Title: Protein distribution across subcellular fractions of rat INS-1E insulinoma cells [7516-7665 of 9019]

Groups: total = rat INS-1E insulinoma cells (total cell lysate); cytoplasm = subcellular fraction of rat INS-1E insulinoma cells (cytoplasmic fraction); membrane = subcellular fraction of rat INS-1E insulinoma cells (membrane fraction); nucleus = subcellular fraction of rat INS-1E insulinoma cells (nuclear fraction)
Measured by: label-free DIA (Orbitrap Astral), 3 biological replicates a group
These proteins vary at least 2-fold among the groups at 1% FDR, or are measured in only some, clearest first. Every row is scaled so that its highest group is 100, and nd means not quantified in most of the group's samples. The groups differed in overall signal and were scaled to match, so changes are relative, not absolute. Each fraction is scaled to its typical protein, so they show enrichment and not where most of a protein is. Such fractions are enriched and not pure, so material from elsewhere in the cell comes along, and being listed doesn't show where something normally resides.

Polr2k, RNA polymerase II, I and III subunit K | total = 38, cytoplasm = 100, membrane = 45, nucleus = 61
Zfp534l2, Zinc finger protein 534 like 2 | total = 18, cytoplasm = nd, membrane = 20, nucleus = 100
Med21, Mediator of RNA polymerase II transcription subunit 21 | total = 25, cytoplasm = nd, membrane = 86, nucleus = 100
Adprhl1, ADP-ribosylhydrolase like 1 | total = 36, cytoplasm = 100, membrane = nd, nucleus = 49
Smyd5, Protein-lysine N-trimethyltransferase SMYD5 | total = 34, cytoplasm = 100, membrane = nd, nucleus = nd
Eeig2, EEIG family member 2 | total = 55, cytoplasm = 100, membrane = 30, nucleus = nd
Tango2, Transport and golgi organization 2 homolog | total = 39, cytoplasm = 100, membrane = nd, nucleus = nd
Elovl4, Elongation of very long chain fatty acids protein 4 | total = 46, cytoplasm = nd, membrane = 100, nucleus = 34
Trappc10, Trafficking protein particle complex subunit 10 | total = 37, cytoplasm = 36, membrane = 52, nucleus = 100
Kiaa1958, KIAA1958 homolog | total = 28, cytoplasm = nd, membrane = 46, nucleus = 100
Fbxw9, F-box/WD repeat-containing protein 9 | total = 30, cytoplasm = 100, membrane = nd, nucleus = nd
Chp1, Calcineurin B homologous protein 1 | total = 69, cytoplasm = 25, membrane = 100, nucleus = 87
Nfib, Nuclear factor 1 | total = 26, cytoplasm = nd, membrane = 89, nucleus = 100
Ski, Ski oncogene | total = 30, cytoplasm = nd, membrane = 53, nucleus = 100
Ago1, Protein argonaute-1 | total = 54, cytoplasm = 88, membrane = 35, nucleus = 100
Gpr137b, G protein-coupled receptor 137B | total = 45, cytoplasm = nd, membrane = 100, nucleus = 22
Naaa, N-acylethanolamine-hydrolyzing acid amidase | total = 59, cytoplasm = nd, membrane = 100, nucleus = 28
Rps27l3, Ribosomal protein S27 like 3 | total = 49, cytoplasm = 30, membrane = 64, nucleus = 100
Ndrg2, Protein NDRG2 | total = 51, cytoplasm = 100, membrane = 27, nucleus = 43
Keap1, Kelch-like ECH-associated protein 1 | total = 46, cytoplasm = 68, membrane = 36, nucleus = 100
Wdr5b, WD repeat-containing protein 5B | total = 30, cytoplasm = 31, membrane = 73, nucleus = 100
Tmcc3, Transmembrane and coiled-coil domain family 3 | total = 47, cytoplasm = nd, membrane = 100, nucleus = 60
C11h21orf91, Similar to human chromosome 21 open reading frame 91 | total = 63, cytoplasm = 100, membrane = 28, nucleus = nd
Pigl, N-acetylglucosaminyl-phosphatidylinositol de-N-acetylase | total = 41, cytoplasm = nd, membrane = 100, nucleus = 29
Mbnl1, Muscleblind-like protein 1 | total = 56, cytoplasm = 27, membrane = 57, nucleus = 100
Uri1, Protein NNX3 | total = 45, cytoplasm = 100, membrane = 52, nucleus = 37
Tmem177, Transmembrane protein 177 | total = 58, cytoplasm = nd, membrane = 100, nucleus = 31
Rnmt, mRNA cap guanine-N(7) methyltransferase | total = 52, cytoplasm = 64, membrane = 37, nucleus = 100
St3gal3, CMP-N-acetylneuraminate-beta-1,4-galactoside alpha-2,3-sialyltransferase | total = 50, cytoplasm = nd, membrane = 100, nucleus = 31
Rnf213, Ring finger protein 213 | total = 56, cytoplasm = 52, membrane = 100, nucleus = 35
Akirin2, Akirin-2 | total = 35, cytoplasm = 100, membrane = 29, nucleus = nd
Pimreg, PICALM interacting mitotic regulator like 1 | total = 40, cytoplasm = nd, membrane = 39, nucleus = 100
Ccdc61, Centrosomal protein CCDC61 | total = 31, cytoplasm = nd, membrane = nd, nucleus = 100
Bicdl1, BICD family like cargo adaptor 1 | total = 35, cytoplasm = 30, membrane = 43, nucleus = 100
Nepn, Nephrocan | total = 15, cytoplasm = nd, membrane = nd, nucleus = 100
C11h3orf70, Similar to human chromosome 3 open reading frame 70 | total = 22, cytoplasm = 100, membrane = nd, nucleus = nd
Nsun2, tRNA (cytosine(34)-C(5))-methyltransferase | total = 48, cytoplasm = 100, membrane = 38, nucleus = 80
Kbtbd7, Kelch repeat and BTB domain containing 7 | total = 76, cytoplasm = 100, membrane = 33, nucleus = 58
Odf2, Outer dense fiber protein 2 | total = 42, cytoplasm = 34, membrane = 38, nucleus = 100
Tdp1, Tyrosyl-DNA phosphodiesterase 1 | total = 49, cytoplasm = 47, membrane = 100, nucleus = 26
Pias2, Protein inhibitor of activated STAT, 2 | total = 63, cytoplasm = 59, membrane = 100, nucleus = 32
Slbp, Histone RNA hairpin-binding protein | total = 59, cytoplasm = 100, membrane = 70, nucleus = 34
Tefm, Transcription elongation factor, mitochondrial | total = 37, cytoplasm = nd, membrane = 81, nucleus = 100
Brca1, Breast cancer type 1 susceptibility protein homolog | total = 36, cytoplasm = nd, membrane = 74, nucleus = 100
Poc5, Centrosomal protein POC5 | total = 44, cytoplasm = 100, membrane = nd, nucleus = 28
Pbx2, PBX homeobox 2 | total = 73, cytoplasm = 37, membrane = 100, nucleus = 97
Cnot2, CCR4-NOT transcription complex, subunit 2 | total = 59, cytoplasm = 30, membrane = 100, nucleus = 66
Hcn1, Potassium/sodium hyperpolarization-activated cyclic nucleotide-gated channel 1 | total = 45, cytoplasm = nd, membrane = 100, nucleus = 27
Fbp2, Fructose-1,6-bisphosphatase isozyme 2 | total = 20, cytoplasm = 100, membrane = nd, nucleus = nd
Ttc3, RING-type E3 ubiquitin transferase | total = 57, cytoplasm = 38, membrane = 100, nucleus = 89
Yy1, Transcription factor YY2 | total = 60, cytoplasm = 28, membrane = 100, nucleus = 46
Zdhhc9, Palmitoyltransferase | total = 22, cytoplasm = nd, membrane = 81, nucleus = 100
Zfp418l1, Zinc finger protein 418 like 1 | total = 21, cytoplasm = nd, membrane = nd, nucleus = 100
B3galnt1, UDP-GalNAc:beta-1,3-N-acetylgalactosaminyltransferase 1 | total = 48, cytoplasm = nd, membrane = 100, nucleus = 69
Padi2, Protein-arginine deiminase type-2 | total = 37, cytoplasm = 100, membrane = nd, nucleus = nd
Msrb3, Peptide-methionine (R)-S-oxide reductase | total = 35, cytoplasm = 100, membrane = 27, nucleus = 33
Mkrn2, E3 ubiquitin-protein ligase makorin-2 | total = 81, cytoplasm = 100, membrane = 34, nucleus = 85
Dmac2, Distal membrane-arm assembly complex protein 2 | total = 44, cytoplasm = nd, membrane = 61, nucleus = 100
Ltn1, E3 ubiquitin-protein ligase listerin | total = 53, cytoplasm = 100, membrane = 58, nucleus = 38
Gins4, DNA replication complex GINS protein SLD5 | total = 26, cytoplasm = 100, membrane = nd, nucleus = nd
Romo1, Reactive oxygen species modulator 1 | total = 45, cytoplasm = nd, membrane = 100, nucleus = 88
Gria2, Glutamate receptor 2 | total = 43, cytoplasm = nd, membrane = 100, nucleus = 33
Prodh, Proline dehydrogenase | total = 43, cytoplasm = nd, membrane = 100, nucleus = 32
Spred1, Sprouty-related protein with EVH-1 domain 1 | total = 38, cytoplasm = nd, membrane = 32, nucleus = 100
Chrnb2, Neuronal acetylcholine receptor subunit beta-2 | total = 38, cytoplasm = nd, membrane = 100, nucleus = 33
Cfhr4, Complement factor H-related 4 | total = 20, cytoplasm = nd, membrane = 100, nucleus = 27
Pycard, PYD and CARD domain containing | total = 28, cytoplasm = 100, membrane = nd, nucleus = nd
Nudt7, Nudix hydrolase 7 | total = 81, cytoplasm = 25, membrane = 100, nucleus = 65
Nek4, non-specific serine/threonine protein kinase | total = 58, cytoplasm = 100, membrane = 44, nucleus = 20
Hemk1, peptide chain release factor N(5)-glutamine methyltransferase | total = 29, cytoplasm = nd, membrane = 100, nucleus = nd
Mocs2, Molybdopterin synthase catalytic subunit | total = 42, cytoplasm = 100, membrane = nd, nucleus = nd
Commd7, COMM domain containing 7 | total = 84, cytoplasm = 58, membrane = 100, nucleus = 31
Sult1d1, Sulfotransferase 1 family member D1 | total = 27, cytoplasm = 100, membrane = nd, nucleus = nd
Pomt2, Dolichyl-phosphate-mannose--protein mannosyltransferase | total = 44, cytoplasm = nd, membrane = 100, nucleus = 73
Casp9, Caspase-9 | total = 41, cytoplasm = 100, membrane = nd, nucleus = nd
Nudt13, NAD(P)H pyrophosphatase NUDT13, mitochondrial | total = 85, cytoplasm = nd, membrane = 100, nucleus = 35
Rit2, GTP-binding protein Rit2 | total = 38, cytoplasm = 100, membrane = nd, nucleus = nd
Mettl14, N(6)-adenosine-methyltransferase non-catalytic subunit METTL14 | total = 36, cytoplasm = 40, membrane = 50, nucleus = 100
Mcl1, Induced myeloid leukemia cell differentiation protein Mcl-1 homolog | total = 71, cytoplasm = 26, membrane = 100, nucleus = 43
Cox14, Cytochrome c oxidase assembly protein COX14 | total = 56, cytoplasm = nd, membrane = 100, nucleus = 24
Fam120c, Family with sequence similarity 120 member C | total = 47, cytoplasm = 30, membrane = 56, nucleus = 100
Tceanc, Transcription elongation factor A N-terminal and central domain containing | total = 40, cytoplasm = 100, membrane = nd, nucleus = nd
Map3k1, Mitogen-activated protein kinase kinase kinase 1 | total = 46, cytoplasm = 100, membrane = 31, nucleus = 76
Oxa1l, OXA1L, mitochondrial inner membrane protein | total = 42, cytoplasm = nd, membrane = 100, nucleus = 40
Furin, Furin | total = 43, cytoplasm = nd, membrane = 100, nucleus = 40
Polr3k, RNA polymerase III subunit K | total = 85, cytoplasm = 100, membrane = 22, nucleus = nd
Gabarapl2, Gamma-aminobutyric acid receptor-associated protein-like 2 | total = 47, cytoplasm = 100, membrane = 34, nucleus = 35
Rgs3, Regulator of G-protein signaling 3 | total = 40, cytoplasm = 100, membrane = 35, nucleus = 71
Arfgap3, ADP-ribosylation factor GTPase-activating protein 3 | total = 74, cytoplasm = 22, membrane = 100, nucleus = 39
Xkr5, XK-related protein | total = 31, cytoplasm = nd, membrane = 51, nucleus = 100
Chic1, Cysteine-rich hydrophobic domain 1 | total = 41, cytoplasm = 27, membrane = 54, nucleus = 100
Gramd1b, GRAM domain containing 1B | total = 36, cytoplasm = nd, membrane = 86, nucleus = 100
Mgat1, Alpha-1,3-mannosyl-glycoprotein 2-beta-N-acetylglucosaminyltransferase | total = 38, cytoplasm = nd, membrane = 100, nucleus = 61
Mtf1, Metal-regulatory transcription factor 1 | total = 79, cytoplasm = 100, membrane = 22, nucleus = nd
Rpl8, Large ribosomal subunit protein uL2 | total = 47, cytoplasm = 33, membrane = 58, nucleus = 100
Zfp267, Zinc finger protein 267 | total = 24, cytoplasm = nd, membrane = nd, nucleus = 100
Abhd2, Monoacylglycerol lipase ABHD2 | total = 54, cytoplasm = nd, membrane = 100, nucleus = 37
Dtx2, E3 ubiquitin-protein ligase | total = 60, cytoplasm = 92, membrane = 40, nucleus = 100
Tgfbrap1, Transforming growth factor, beta receptor associated protein 1 | total = 71, cytoplasm = 100, membrane = 68, nucleus = 33
Tfb2m, Dimethyladenosine transferase 2, mitochondrial | total = 33, cytoplasm = nd, membrane = 83, nucleus = 100
Q6AY72, UPF0449 protein C19orf25 homolog | total = 30, cytoplasm = 45, membrane = 100, nucleus = nd
Habp4, Intracellular hyaluronan-binding protein 4 | total = 65, cytoplasm = 34, membrane = 63, nucleus = 100
Dcaf10, DDB1- and CUL4-associated factor 10 | total = 60, cytoplasm = 100, membrane = 34, nucleus = 35
Ndufb1, NADH dehydrogenase [ubiquinone] 1 beta subcomplex subunit 1 | total = 37, cytoplasm = nd, membrane = 41, nucleus = 100
Ankle1, Ankyrin repeat and LEM domain containing 1 | total = nd, cytoplasm = 100, membrane = nd, nucleus = 20
Rpl29, Large ribosomal subunit protein eL29 | total = 49, cytoplasm = 31, membrane = 45, nucleus = 100
Cenpa, Histone H3-like centromeric protein A | total = 25, cytoplasm = nd, membrane = 22, nucleus = 100
Lamb1, Laminin subunit beta-1 | total = 63, cytoplasm = nd, membrane = 100, nucleus = 42
Tmem41a, Transmembrane protein 41a | total = 60, cytoplasm = nd, membrane = 100, nucleus = 35
Unc80, Unc-80 homolog, NALCN channel complex subunit | total = 51, cytoplasm = 99, membrane = 42, nucleus = 100
Slc25a46, Mitochondrial outer membrane protein SLC25A46 | total = 37, cytoplasm = nd, membrane = 100, nucleus = 51
Mtmr14, Myotubularin related protein 14 | total = 69, cytoplasm = 100, membrane = 30, nucleus = 29
Anapc2, Anaphase-promoting complex subunit 2 | total = 70, cytoplasm = 100, membrane = 82, nucleus = 36
St7l, Small ribosomal subunit protein eS6 | total = 36, cytoplasm = nd, membrane = 100, nucleus = 36
Ctso, Cathepsin O | total = 36, cytoplasm = nd, membrane = 100, nucleus = 24
Kdm3b, Lysine-specific demethylase | total = 45, cytoplasm = 34, membrane = 45, nucleus = 100
Tceal1, Transcription elongation factor A protein-like 1 | total = 47, cytoplasm = 100, membrane = 29, nucleus = nd
Ddx28, RNA helicase | total = 41, cytoplasm = nd, membrane = 100, nucleus = 84
Gskip, GSK3B-interacting protein | total = 28, cytoplasm = 100, membrane = nd, nucleus = nd
Mettl6, tRNA N(3)-cytidine methyltransferase METTL6 | total = 34, cytoplasm = 100, membrane = nd, nucleus = nd
Rassf3, Ras association domain-containing protein 3 | total = 51, cytoplasm = 100, membrane = 33, nucleus = 30
Msrb2, Methionine-R-sulfoxide reductase B2, mitochondrial | total = 99, cytoplasm = nd, membrane = 100, nucleus = 36
Mars2, Methionine--tRNA ligase, mitochondrial | total = 54, cytoplasm = nd, membrane = 100, nucleus = 37
Chchd10, Coiled-coil-helix-coiled-coil-helix domain containing 10 | total = 23, cytoplasm = nd, membrane = 100, nucleus = nd
Josd2, Josephin-1 | total = 100, cytoplasm = 92, membrane = nd, nucleus = 24
Grip2, Glutamate receptor interacting protein 2 | total = 28, cytoplasm = nd, membrane = nd, nucleus = 100
Galk1, Galactokinase | total = 26, cytoplasm = 100, membrane = nd, nucleus = nd
Coa5, Cytochrome c oxidase assembly factor 5 | total = 36, cytoplasm = nd, membrane = 100, nucleus = 44
RT1-CE5, Ig-like domain-containing protein | total = 29, cytoplasm = nd, membrane = 100, nucleus = 37
Gse1, Gse1 coiled-coil protein | total = 53, cytoplasm = 37, membrane = 95, nucleus = 100
Shc2, SHC-transforming protein 2 | total = 79, cytoplasm = 100, membrane = 38, nucleus = 57
Mrpl22, Large ribosomal subunit protein uL22m | total = 49, cytoplasm = nd, membrane = 100, nucleus = 76
Hps6, BLOC-2 complex member HPS6 | total = 54, cytoplasm = 100, membrane = 37, nucleus = 42
Slc39a7, Zinc transporter SLC39A7 | total = 33, cytoplasm = nd, membrane = 100, nucleus = 65
Enox1, Ecto-NOX disulfide-thiol exchanger 1 | total = 15, cytoplasm = 18, membrane = 29, nucleus = 100
Gabrg2, Gamma-aminobutyric acid receptor subunit gamma-2 | total = 34, cytoplasm = nd, membrane = 100, nucleus = 25
Tut4, RNA uridylyltransferase | total = 68, cytoplasm = 100, membrane = 60, nucleus = 35
Ttc13, Tetratricopeptide repeat domain 13 | total = 39, cytoplasm = nd, membrane = 100, nucleus = 50
Pxylp1, 2-phosphoxylose phosphatase 1 | total = 49, cytoplasm = nd, membrane = 100, nucleus = 38
Setdb1, SET domain bifurcated histone lysine methyltransferase 1 | total = 64, cytoplasm = 100, membrane = 50, nucleus = 41
Mlh1, DNA mismatch repair protein MLH1 | total = 72, cytoplasm = 100, membrane = 46, nucleus = 39
Abcb6, ATP-binding cassette sub-family B member 6 | total = 38, cytoplasm = nd, membrane = 100, nucleus = 76
Tnrc6c, Trinucleotide repeat containing adaptor 6C | total = 52, cytoplasm = 39, membrane = 34, nucleus = 100
Gata4, Transcription factor GATA-4 | total = 44, cytoplasm = nd, membrane = 100, nucleus = 79
LOC108348302, Zinc finger protein 709-like | total = 29, cytoplasm = nd, membrane = 28, nucleus = 100
Tet3, Methylcytosine dioxygenase TET | total = 42, cytoplasm = 30, membrane = 100, nucleus = 70
Elovl6, Very long chain fatty acid elongase 6 | total = 35, cytoplasm = nd, membrane = 100, nucleus = nd
Sft2d3, Vesicle transport protein | total = 65, cytoplasm = nd, membrane = 100, nucleus = 20
Pus3, tRNA pseudouridine(38/39) synthase | total = 31, cytoplasm = 100, membrane = nd, nucleus = nd
Ccdc174, Coiled-coil domain-containing protein 174 | total = 60, cytoplasm = 35, membrane = 86, nucleus = 100